**Lipid levels across ten brain regions and three ages in C57BL/6N mice (positive-mode LC-MS) (rows 1–151 of 605)**

Ten brain regions, from olfactory bulb and cortex to pons and medulla, were dissected from saline-perfused male and female C57BL/6NCrl mice at 3 weeks (around weaning), 16 weeks (young adult) and 59 weeks (late adult). Lipids were extracted with methanol and methyl tert-butyl ether and measured by reversed-phase LC-MS in positive ion mode. Brainstem regions such as pons and medulla contain much more myelinated white matter than cortex or hippocampus, and myelin continues to mature after weaning.

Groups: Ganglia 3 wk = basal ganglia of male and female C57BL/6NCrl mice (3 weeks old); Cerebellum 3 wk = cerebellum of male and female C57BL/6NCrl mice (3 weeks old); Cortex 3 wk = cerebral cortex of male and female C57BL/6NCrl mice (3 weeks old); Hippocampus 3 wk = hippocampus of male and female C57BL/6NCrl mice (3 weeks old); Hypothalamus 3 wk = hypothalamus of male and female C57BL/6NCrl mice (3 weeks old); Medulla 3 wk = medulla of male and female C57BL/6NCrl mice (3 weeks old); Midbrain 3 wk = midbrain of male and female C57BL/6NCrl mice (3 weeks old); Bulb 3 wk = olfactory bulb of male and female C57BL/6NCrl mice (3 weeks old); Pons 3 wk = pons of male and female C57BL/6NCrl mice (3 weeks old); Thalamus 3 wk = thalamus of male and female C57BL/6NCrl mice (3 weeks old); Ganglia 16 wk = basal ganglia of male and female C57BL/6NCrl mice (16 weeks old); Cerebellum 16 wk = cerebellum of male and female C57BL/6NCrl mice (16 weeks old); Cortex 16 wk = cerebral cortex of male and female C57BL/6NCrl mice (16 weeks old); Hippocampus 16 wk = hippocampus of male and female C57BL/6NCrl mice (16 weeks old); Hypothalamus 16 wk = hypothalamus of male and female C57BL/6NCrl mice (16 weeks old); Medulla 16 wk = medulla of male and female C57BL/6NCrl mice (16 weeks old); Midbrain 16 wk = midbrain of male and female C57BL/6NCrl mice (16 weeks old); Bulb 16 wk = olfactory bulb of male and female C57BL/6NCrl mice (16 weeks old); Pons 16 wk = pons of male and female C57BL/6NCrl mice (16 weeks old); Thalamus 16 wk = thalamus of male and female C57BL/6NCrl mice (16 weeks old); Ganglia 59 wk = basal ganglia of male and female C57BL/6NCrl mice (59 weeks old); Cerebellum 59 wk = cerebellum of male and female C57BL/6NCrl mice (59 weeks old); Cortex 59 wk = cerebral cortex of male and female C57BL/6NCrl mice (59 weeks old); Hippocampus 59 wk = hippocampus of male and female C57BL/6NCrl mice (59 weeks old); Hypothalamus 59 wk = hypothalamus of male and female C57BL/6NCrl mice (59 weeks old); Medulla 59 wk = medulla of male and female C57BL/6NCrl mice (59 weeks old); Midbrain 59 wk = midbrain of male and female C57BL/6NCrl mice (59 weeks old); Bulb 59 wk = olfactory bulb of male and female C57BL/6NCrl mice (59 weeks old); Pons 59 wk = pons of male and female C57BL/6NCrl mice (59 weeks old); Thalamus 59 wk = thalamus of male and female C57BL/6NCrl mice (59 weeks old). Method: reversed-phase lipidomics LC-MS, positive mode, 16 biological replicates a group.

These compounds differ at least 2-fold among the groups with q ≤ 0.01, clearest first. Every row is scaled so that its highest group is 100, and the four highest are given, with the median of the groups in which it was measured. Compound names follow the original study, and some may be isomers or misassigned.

PC P-38:6 or PC O-38:7 — Bulb 16 wk (100), Bulb 59 wk (90), Bulb 3 wk (44), Ganglia 16 wk (32), median of 30 (11)
Cer 18:1;O2/24:0 — Pons 3 wk (100), Pons 16 wk (85), Medulla 59 wk (74), Medulla 3 wk (72), median of 30 (6)
HexCer 18:1;O2/24:2 — Pons 59 wk (100), Medulla 59 wk (96), Medulla 16 wk (44), Pons 16 wk (40), median of 30 (<1)
SHexCer 18:1;O2/24:2 — Pons 16 wk (100), Medulla 59 wk (97), Pons 59 wk (90), Thalamus 59 wk (88), median of 30 (35)
SHexCer 18:0;O2/24:1 — Pons 16 wk (100), Medulla 59 wk (85), Medulla 16 wk (81), Pons 3 wk (77), median of 30 (16)
SHexCer 18:1;O2/25:1 — Medulla 59 wk (100), Pons 59 wk (95), Thalamus 59 wk (86), Midbrain 59 wk (69), median of 30 (15)
SHexCer 18:1;O2/23:1 — Medulla 59 wk (100), Pons 59 wk (94), Thalamus 59 wk (90), Pons 16 wk (53), median of 30 (11)
PC 33:1 — Hypothalamus 3 wk (100), Cortex 3 wk (100), Hippocampus 16 wk (97), Bulb 3 wk (93), median of 30 (74)
PC 37:7 — Cortex 59 wk (100), Cortex 16 wk (98), Hippocampus 16 wk (92), Bulb 16 wk (92), median of 30 (69)
SM 43:2;O2 — Medulla 59 wk (100), Pons 59 wk (88), Pons 16 wk (71), Thalamus 59 wk (65), median of 30 (9)
Hex2Cer 18:1;O2/18:0 — Thalamus 59 wk (100), Medulla 59 wk (95), Pons 59 wk (93), Midbrain 59 wk (75), median of 30 (23)
Cer 18:1;O2/23:0 — Medulla 59 wk (100), Pons 59 wk (80), Pons 16 wk (71), Medulla 16 wk (56), median of 30 (6)
HexCer d43:3 — Thalamus 59 wk (100), Pons 59 wk (90), Medulla 59 wk (79), Pons 16 wk (67), median of 30 (5)
Cer 18:0;O2/24:0 — Pons 3 wk (100), Medulla 3 wk (72), Pons 16 wk (60), Medulla 16 wk (47), median of 30 (<1)
PE P-39:2 or PE O-39:3 — Medulla 59 wk (100), Pons 59 wk (89), Pons 16 wk (60), Thalamus 59 wk (57), median of 30 (10)
HexCer 18:1;O2/19:0 — Medulla 59 wk (100), Pons 59 wk (81), Pons 16 wk (69), Medulla 16 wk (47), median of 30 (13)
Cer 18:0;O2/24:1 — Pons 16 wk (100), Pons 3 wk (92), Medulla 16 wk (77), Medulla 3 wk (65), median of 30 (5)
PC 45:5 — Medulla 59 wk (100), Pons 59 wk (86), Medulla 16 wk (66), Pons 16 wk (63), median of 30 (7)
SHexCer 18:1;O2/20:0;O — Medulla 59 wk (100), Pons 59 wk (96), Pons 16 wk (94), Thalamus 59 wk (89), median of 30 (46)
CE 20:3 — Bulb 16 wk (100), Bulb 3 wk (74), Bulb 59 wk (19), Thalamus 16 wk (1), median of 30 (<1)
PC 46:4 — Pons 3 wk (100), Medulla 3 wk (88), Thalamus 3 wk (41), Midbrain 3 wk (36), median of 30 (5)
PC 43:2 — Medulla 59 wk (100), Pons 59 wk (77), Medulla 16 wk (73), Pons 16 wk (65), median of 30 (6)
PC O-39:2 or PC P-39:1 — Pons 59 wk (100), Medulla 59 wk (68), Pons 16 wk (50), Thalamus 59 wk (41), median of 30 (8)
HexCer 18:0;O2/24:2 — Pons 3 wk (100), Medulla 3 wk (72), Pons 16 wk (60), Medulla 16 wk (42), median of 30 (3)
SHexCer 18:1;O2/26:1 — Pons 16 wk (100), Medulla 59 wk (98), Pons 59 wk (95), Medulla 16 wk (80), median of 30 (17)
Cer 43:2;O2 — Medulla 59 wk (100), Pons 59 wk (55), Medulla 16 wk (47), Pons 16 wk (42), median of 30 (8)
SM 18:0;O2/23:0 — Medulla 59 wk (100), Pons 16 wk (98), Medulla 16 wk (94), Pons 3 wk (75), median of 30 (6)
PC O-25:6 or PC P-25:5 — Hypothalamus 59 wk (100), Ganglia 59 wk (70), Thalamus 59 wk (52), Cortex 3 wk (37), median of 30 (7)
PS 24:0_18:1 — Pons 3 wk (100), Medulla 3 wk (90), Pons 16 wk (45), Thalamus 3 wk (45), median of 30 (9)
SHexCer 18:1;O2/16:0 — Pons 3 wk (100), Medulla 3 wk (82), Thalamus 3 wk (68), Midbrain 3 wk (53), median of 30 (13)
PC 42:0 — Medulla 59 wk (100), Pons 59 wk (75), Medulla 16 wk (71), Pons 16 wk (68), median of 30 (9)
LPE 22:1 — Medulla 59 wk (100), Pons 59 wk (77), Medulla 16 wk (49), Thalamus 59 wk (34), median of 30 (6)
PE O-22:4 or PE P-22:3 — Medulla 59 wk (100), Pons 59 wk (93), Thalamus 59 wk (53), Medulla 16 wk (29), median of 30 (6)
PI 30:0 — Pons 3 wk (100), Medulla 3 wk (89), Thalamus 3 wk (52), Midbrain 3 wk (34), median of 30 (2)
PC O-42:2 or PC P-42:1 — Medulla 59 wk (100), Pons 59 wk (72), Pons 16 wk (64), Medulla 16 wk (61), median of 30 (4)
HexCer 19:1;O2/24:1 — Medulla 59 wk (100), Pons 59 wk (94), Pons 16 wk (59), Thalamus 59 wk (58), median of 30 (7)
CE 20:2 — Bulb 16 wk (100), Bulb 3 wk (89), Bulb 59 wk (42), Hypothalamus 59 wk (<1), median of 30 (<1)
CE 16:1 — Bulb 3 wk (100), Bulb 16 wk (97), Bulb 59 wk (27), Hypothalamus 3 wk (1), median of 30 (<1)
PC 45:7 — Thalamus 59 wk (100), Midbrain 16 wk (89), Midbrain 59 wk (84), Pons 59 wk (83), median of 30 (8)
PC 58:6 — Medulla 59 wk (100), Pons 59 wk (100), Thalamus 59 wk (85), Midbrain 59 wk (61), median of 30 (19)
PI 38:1 — Pons 16 wk (100), Thalamus 59 wk (100), Midbrain 59 wk (92), Pons 59 wk (90), median of 30 (27)
PS 41:1 — Medulla 59 wk (100), Pons 16 wk (79), Pons 59 wk (78), Medulla 16 wk (68), median of 30 (18)
DG 18:1_26:1 — Medulla 16 wk (100), Pons 3 wk (98), Pons 16 wk (97), Medulla 59 wk (96), median of 30 (13)
HexCer 41:2;O2 — Medulla 59 wk (100), Pons 59 wk (89), Thalamus 59 wk (62), Midbrain 59 wk (40), median of 30 (<1)
HexCer d42:3 — Pons 59 wk (100), Medulla 59 wk (94), Thalamus 59 wk (67), Pons 16 wk (32), median of 30 (8)
CE 16:0 — Bulb 16 wk (100), Bulb 3 wk (89), Bulb 59 wk (16), Thalamus 16 wk (<1), median of 30 (<1)
PC 41:0 — Medulla 59 wk (100), Pons 59 wk (76), Medulla 16 wk (54), Pons 16 wk (46), median of 30 (7)
PC O-38:2 or PC P-38:1 — Medulla 59 wk (100), Pons 59 wk (76), Pons 16 wk (74), Medulla 16 wk (69), median of 30 (7)
PE 23:1 — Medulla 59 wk (100), Medulla 3 wk (97), Pons 3 wk (90), Pons 59 wk (81), median of 30 (14)
PE P-18:0_22:0 or PE O-18:1_22:0 — Pons 3 wk (100), Medulla 3 wk (86), Thalamus 3 wk (63), Pons 16 wk (46), median of 30 (8)
Cer 18:2;O2/21:0 — Hypothalamus 59 wk (100), Hypothalamus 16 wk (93), Ganglia 59 wk (73), Ganglia 16 wk (65), median of 30 (11)
LPC 26:0 — Medulla 59 wk (100), Pons 16 wk (83), Medulla 16 wk (81), Pons 59 wk (72), median of 30 (9)
PC 26:1_20:4 — Pons 3 wk (100), Medulla 3 wk (100), Midbrain 3 wk (56), Thalamus 3 wk (53), median of 30 (10)
Cer 18:0;O2/18:0 — Pons 3 wk (100), Medulla 3 wk (92), Pons 16 wk (81), Medulla 16 wk (69), median of 30 (3)
Cer 18:1;O2/24:3 — Thalamus 59 wk (100), Pons 16 wk (99), Pons 59 wk (93), Medulla 59 wk (80), median of 30 (23)
PE P-39:1 or PE O-39:2 — Medulla 59 wk (100), Pons 59 wk (83), Pons 16 wk (77), Medulla 16 wk (73), median of 30 (9)
PE O-41:1 or PE P-41:0 — Medulla 59 wk (100), Pons 16 wk (98), Medulla 16 wk (89), Pons 59 wk (59), median of 30 (6)
PC 43:6 — Midbrain 16 wk (100), Midbrain 59 wk (95), Thalamus 16 wk (86), Thalamus 59 wk (82), median of 30 (26)
TG 40:1 — Pons 59 wk (100), Medulla 59 wk (92), Pons 16 wk (69), Thalamus 59 wk (51), median of 30 (6)
CL 32:0_36:2 — Medulla 59 wk (100), Bulb 59 wk (67), Cerebellum 59 wk (64), Cerebellum 16 wk (61), median of 30 (16)
HexCer 18:0;O2/26:1 — Pons 3 wk (100), Medulla 3 wk (98), Pons 16 wk (85), Medulla 16 wk (71), median of 30 (2)
HexCer 18:1;O2/23:0 — Medulla 59 wk (100), Pons 59 wk (82), Pons 16 wk (64), Medulla 16 wk (53), median of 30 (6)
PC 44:3 — Pons 3 wk (100), Medulla 3 wk (66), Thalamus 3 wk (31), Pons 16 wk (26), median of 30 (4)
HexCer d41:2 — Pons 59 wk (100), Medulla 59 wk (98), Thalamus 59 wk (79), Pons 16 wk (70), median of 30 (14)
PC O-38:3 or PC P-38:2 — Medulla 59 wk (100), Pons 59 wk (87), Pons 16 wk (63), Thalamus 59 wk (53), median of 30 (11)
HexCer d46:4 — Pons 3 wk (100), Pons 16 wk (85), Medulla 3 wk (83), Medulla 16 wk (71), median of 30 (9)
PC 41:2 — Pons 59 wk (100), Medulla 59 wk (96), Thalamus 59 wk (81), Pons 16 wk (73), median of 30 (17)
HexCer 18:2;O2/23:0 — Thalamus 59 wk (100), Pons 59 wk (94), Medulla 59 wk (94), Midbrain 59 wk (60), median of 30 (15)
PC 54:7 — Hippocampus 3 wk (100), Ganglia 3 wk (99), Cortex 3 wk (95), Hippocampus 59 wk (75), median of 30 (64)
LPC 24:6 — Hypothalamus 59 wk (100), Thalamus 59 wk (70), Ganglia 59 wk (61), Medulla 59 wk (59), median of 30 (10)
LPE O-27:6 or LPE P-27:5 — Hypothalamus 59 wk (100), Ganglia 59 wk (57), Thalamus 59 wk (55), Cortex 3 wk (37), median of 30 (7)
PC 43:0 — Medulla 59 wk (100), Pons 59 wk (77), Medulla 16 wk (48), Pons 16 wk (37), median of 30 (<1)
LPE 26:6 — Hypothalamus 59 wk (100), Thalamus 59 wk (67), Ganglia 59 wk (53), Medulla 59 wk (44), median of 30 (11)
PC O-36:6 or PC P-36:5 — Pons 3 wk (100), Medulla 3 wk (96), Thalamus 3 wk (82), Midbrain 3 wk (60), median of 30 (9)
Cer 18:0;O2/22:0 — Pons 3 wk (100), Medulla 3 wk (93), Thalamus 3 wk (14), Midbrain 3 wk (11), median of 30 (2)
PC 46:1 — Medulla 59 wk (100), Medulla 16 wk (91), Pons 16 wk (84), Pons 59 wk (75), median of 30 (5)
LPC 26:1 — Medulla 59 wk (100), Pons 16 wk (92), Pons 59 wk (88), Medulla 16 wk (83), median of 30 (8)
PC O-43:8 or PC P-43:7 — Pons 3 wk (100), Medulla 3 wk (94), Pons 16 wk (75), Medulla 16 wk (67), median of 30 (8)
LPC 23:0 — Medulla 59 wk (100), Pons 59 wk (71), Pons 16 wk (58), Medulla 16 wk (51), median of 30 (9)
PC 56:9 — Hippocampus 3 wk (100), Cortex 3 wk (100), Ganglia 3 wk (94), Hypothalamus 3 wk (66), median of 30 (19)
SM 42:0;O2 — Pons 3 wk (100), Pons 16 wk (94), Medulla 16 wk (84), Medulla 3 wk (80), median of 30 (3)
DG 23:0_18:1 — Medulla 59 wk (100), Medulla 16 wk (87), Pons 59 wk (84), Pons 16 wk (77), median of 30 (16)
LPE 20:0 — Medulla 59 wk (100), Pons 59 wk (67), Medulla 16 wk (39), Thalamus 59 wk (26), median of 30 (8)
LPE 21:0 — Medulla 59 wk (100), Pons 59 wk (68), Medulla 3 wk (41), Pons 3 wk (35), median of 30 (8)
Hex2Cer 18:1;O2/16:0 — Bulb 3 wk (100), Bulb 59 wk (22), Bulb 16 wk (22), Medulla 59 wk (7), median of 30 (<1)
PE P-37:1 or PE O-37:2 — Medulla 59 wk (100), Pons 59 wk (79), Pons 16 wk (73), Medulla 16 wk (65), median of 30 (12)
HexCer 19:2;O2/24:0 — Medulla 59 wk (100), Pons 59 wk (55), Medulla 16 wk (48), Pons 16 wk (42), median of 30 (8)
CE 18:1 — Bulb 16 wk (100), Bulb 3 wk (80), Bulb 59 wk (38), Thalamus 16 wk (6), median of 30 (2)
PS 38:6 — Bulb 3 wk (100), Bulb 16 wk (95), Bulb 59 wk (72), Hippocampus 3 wk (10), median of 30 (3)
CE 20:5 — Bulb 3 wk (100), Bulb 16 wk (99), Bulb 59 wk (39), Thalamus 16 wk (7), median of 30 (<1)
TG 9:0_10:0_30:5 — Cortex 59 wk (100), Hippocampus 59 wk (98), Cerebellum 59 wk (94), Hippocampus 16 wk (71), median of 30 (19)
HexCer 18:2;O2/22:0 — Thalamus 59 wk (100), Medulla 59 wk (98), Pons 59 wk (94), Pons 16 wk (73), median of 30 (15)
HexCer 18:0;O2/18:0 — Pons 3 wk (100), Medulla 3 wk (91), Pons 16 wk (81), Medulla 16 wk (67), median of 30 (7)
PC 46:2 — Medulla 16 wk (100), Pons 3 wk (93), Pons 16 wk (91), Medulla 3 wk (88), median of 30 (8)
CE 18:2 — Bulb 16 wk (100), Bulb 3 wk (84), Bulb 59 wk (41), Cerebellum 59 wk (37), median of 30 (5)
LPE 20:1 — Medulla 59 wk (100), Pons 59 wk (90), Thalamus 59 wk (49), Medulla 16 wk (25), median of 30 (5)
LPC O-18:2 — Pons 59 wk (100), Medulla 59 wk (96), Thalamus 59 wk (69), Pons 16 wk (65), median of 30 (10)
PC 43:5 — Pons 59 wk (100), Medulla 59 wk (97), Thalamus 59 wk (90), Pons 16 wk (80), median of 30 (22)
PC 48:1 — Medulla 59 wk (100), Medulla 16 wk (75), Pons 16 wk (73), Pons 59 wk (71), median of 30 (<1)
HexCer 18:0;O2/20:0 — Pons 16 wk (100), Pons 3 wk (92), Medulla 16 wk (75), Medulla 59 wk (65), median of 30 (4)
PC 35:4 — Pons 3 wk (100), Medulla 3 wk (87), Thalamus 3 wk (69), Pons 16 wk (56), median of 30 (13)
PE P-18:1_20:1 or PE O-18:2_20:1 — Medulla 59 wk (100), Pons 59 wk (95), Pons 16 wk (79), Thalamus 59 wk (61), median of 30 (14)
PC 46:7 — Pons 3 wk (100), Medulla 3 wk (90), Medulla 59 wk (75), Pons 16 wk (75), median of 30 (22)
PC O-30:7 or PC P-30:6 — Hypothalamus 59 wk (100), Ganglia 59 wk (64), Cortex 3 wk (61), Thalamus 59 wk (50), median of 30 (13)
SM 30:1;O2 — Pons 3 wk (100), Medulla 3 wk (86), Thalamus 3 wk (62), Hypothalamus 3 wk (51), median of 30 (2)
Cer 18:0;O2/23:0 — Pons 3 wk (100), Medulla 3 wk (91), Pons 16 wk (20), Pons 59 wk (16), median of 30 (5)
CE 22:6 — Bulb 3 wk (100), Bulb 16 wk (95), Bulb 59 wk (22), Thalamus 16 wk (15), median of 30 (3)
PC 35:3 — Thalamus 59 wk (100), Pons 59 wk (97), Medulla 59 wk (95), Hypothalamus 59 wk (74), median of 30 (20)
LPE 20:2 — Pons 59 wk (100), Medulla 59 wk (91), Thalamus 59 wk (76), Hypothalamus 59 wk (49), median of 30 (9)
PI-Cer d40:0;O — Pons 59 wk (100), Pons 16 wk (100), Medulla 59 wk (88), Pons 3 wk (74), median of 30 (18)
LPC 24:1 — Medulla 59 wk (100), Pons 59 wk (82), Pons 16 wk (81), Medulla 16 wk (64), median of 30 (12)
PC 44:1 — Pons 3 wk (100), Medulla 16 wk (94), Medulla 3 wk (90), Pons 16 wk (86), median of 30 (14)
PC O-40:8 or PC P-40:7 — Bulb 3 wk (100), Cortex 3 wk (97), Cortex 16 wk (78), Bulb 16 wk (73), median of 30 (1)
TG 14:0_16:1_20:4 — Bulb 59 wk (100), Hypothalamus 59 wk (87), Medulla 59 wk (85), Ganglia 59 wk (76), median of 30 (2)
Cer 20:1;O2/24:1 — Medulla 59 wk (100), Pons 16 wk (91), Medulla 16 wk (75), Pons 3 wk (69), median of 30 (6)
PC 16:0_22:0 — Pons 3 wk (100), Medulla 3 wk (82), Pons 16 wk (59), Thalamus 3 wk (54), median of 30 (8)
PC 16:0_24:0 — Pons 3 wk (100), Medulla 3 wk (78), Pons 16 wk (67), Medulla 59 wk (61), median of 30 (13)
PC O-29:7 or PC P-29:6 — Hypothalamus 59 wk (100), Thalamus 59 wk (88), Cerebellum 3 wk (81), Cerebellum 59 wk (77), median of 30 (13)
HexCer 18:2;O2/24:1 — Pons 59 wk (100), Medulla 59 wk (99), Pons 16 wk (98), Thalamus 59 wk (92), median of 30 (15)
PC 24:0_20:4 — Pons 3 wk (100), Medulla 3 wk (90), Thalamus 3 wk (57), Midbrain 3 wk (46), median of 30 (11)
LPE 16:1 — Pons 59 wk (100), Thalamus 59 wk (97), Medulla 59 wk (94), Ganglia 59 wk (59), median of 30 (10)
PC 23:0_18:1 — Medulla 59 wk (100), Medulla 16 wk (77), Pons 59 wk (71), Pons 16 wk (68), median of 30 (10)
SM 40:0;O2 — Medulla 3 wk (100), Pons 3 wk (95), Pons 16 wk (83), Medulla 16 wk (80), median of 30 (9)
PC 24:0_18:2 — Pons 3 wk (100), Medulla 3 wk (81), Thalamus 3 wk (40), Midbrain 3 wk (28), median of 30 (6)
SM 44:2;O2 — Pons 16 wk (100), Medulla 59 wk (97), Medulla 16 wk (92), Pons 3 wk (79), median of 30 (6)
SHexCer 18:1;O2/23:0 — Medulla 59 wk (100), Pons 59 wk (87), Thalamus 59 wk (61), Pons 16 wk (53), median of 30 (19)
PC 43:4 — Medulla 59 wk (100), Pons 59 wk (84), Pons 16 wk (82), Medulla 16 wk (80), median of 30 (15)
CE 18:3 — Bulb 3 wk (100), Bulb 16 wk (84), Bulb 59 wk (20), Thalamus 16 wk (2), median of 30 (2)
SHexCer 18:1;O2/24:1;O — Thalamus 59 wk (100), Pons 59 wk (93), Medulla 59 wk (87), Midbrain 59 wk (81), median of 30 (21)
PC 24:0_18:1 — Pons 3 wk (100), Medulla 3 wk (75), Pons 16 wk (63), Medulla 16 wk (61), median of 30 (11)
PC 18:1_24:1 — Medulla 59 wk (100), Pons 16 wk (94), Medulla 16 wk (86), Pons 59 wk (84), median of 30 (11)
DG 17:0_20:4 — Medulla 59 wk (100), Pons 59 wk (78), Pons 16 wk (72), Medulla 16 wk (68), median of 30 (9)
PC 44:2 — Pons 3 wk (100), Medulla 16 wk (95), Pons 16 wk (87), Medulla 3 wk (83), median of 30 (11)
SM 43:1;O2 — Pons 16 wk (100), Pons 3 wk (89), Medulla 16 wk (76), Medulla 3 wk (74), median of 30 (12)
TG 14:0_18:2_18:3 — Bulb 59 wk (100), Hypothalamus 59 wk (83), Medulla 59 wk (62), Ganglia 59 wk (59), median of 30 (2)
LPC 26:3 — Hypothalamus 59 wk (100), Medulla 59 wk (81), Thalamus 59 wk (80), Ganglia 59 wk (73), median of 30 (11)
Cer 18:1;O2/22:0 — Pons 3 wk (100), Pons 16 wk (92), Medulla 59 wk (82), Medulla 3 wk (80), median of 30 (16)
PC 21:0_18:1 — Pons 16 wk (100), Medulla 59 wk (99), Medulla 16 wk (93), Pons 59 wk (87), median of 30 (30)
HexCer 17:1;O3/24:0;O — Pons 3 wk (100), Medulla 3 wk (86), Pons 16 wk (50), Medulla 16 wk (45), median of 30 (12)
LPE 24:6 — Hypothalamus 59 wk (100), Thalamus 59 wk (73), Ganglia 59 wk (69), Medulla 59 wk (60), median of 30 (13)
TG 16:0_18:2_18:3 — Bulb 59 wk (100), Bulb 16 wk (55), Cerebellum 59 wk (40), Medulla 59 wk (26), median of 30 (6)
PC 24:1_18:2 — Pons 3 wk (100), Medulla 3 wk (88), Thalamus 3 wk (52), Midbrain 3 wk (40), median of 30 (10)
SM 42:1;O2 — Medulla 3 wk (100), Pons 3 wk (98), Pons 16 wk (82), Medulla 16 wk (79), median of 30 (10)
PE P-18:1_22:1 or PE O-18:2_22:1 — Medulla 59 wk (100), Pons 16 wk (97), Medulla 16 wk (84), Pons 59 wk (82), median of 30 (9)
HexCer 18:1;O2/22:0 — Pons 16 wk (100), Pons 3 wk (90), Medulla 59 wk (89), Pons 59 wk (78), median of 30 (14)
PC O-38:1 or PC P-38:0 — Pons 3 wk (100), Pons 16 wk (96), Medulla 16 wk (91), Medulla 3 wk (84), median of 30 (9)
LPE 22:2 — Medulla 59 wk (100), Pons 59 wk (92), Medulla 3 wk (86), Medulla 16 wk (77), median of 30 (3)
LPE 24:5 — Hippocampus 3 wk (100), Cortex 3 wk (99), Hypothalamus 59 wk (77), Thalamus 59 wk (60), median of 30 (8)
SM 18:1;O2/23:0 — Medulla 59 wk (100), Medulla 16 wk (81), Pons 16 wk (79), Pons 59 wk (74), median of 30 (11)
SHexCer 18:0;O2/24:0 — Pons 16 wk (100), Pons 3 wk (79), Pons 59 wk (78), Medulla 59 wk (74), median of 30 (13)
PC O-36:1 or PC P-36:0 — Pons 16 wk (100), Medulla 59 wk (82), Pons 3 wk (78), Medulla 16 wk (71), median of 30 (12)

Many of the most variable lipids are myelin glycosphingolipids, including sulfatides (SHexCer), hexosylceramides and very-long-chain ceramides, and most of them peak in pons or medulla, the most white-matter-rich regions sampled. Some cholesteryl esters, such as CE 18:1 and CE 20:3, are highest in the olfactory bulb at 16 weeks. Because regions differ in myelin content, part of the regional variation reflects tissue composition rather than changes within one cell type.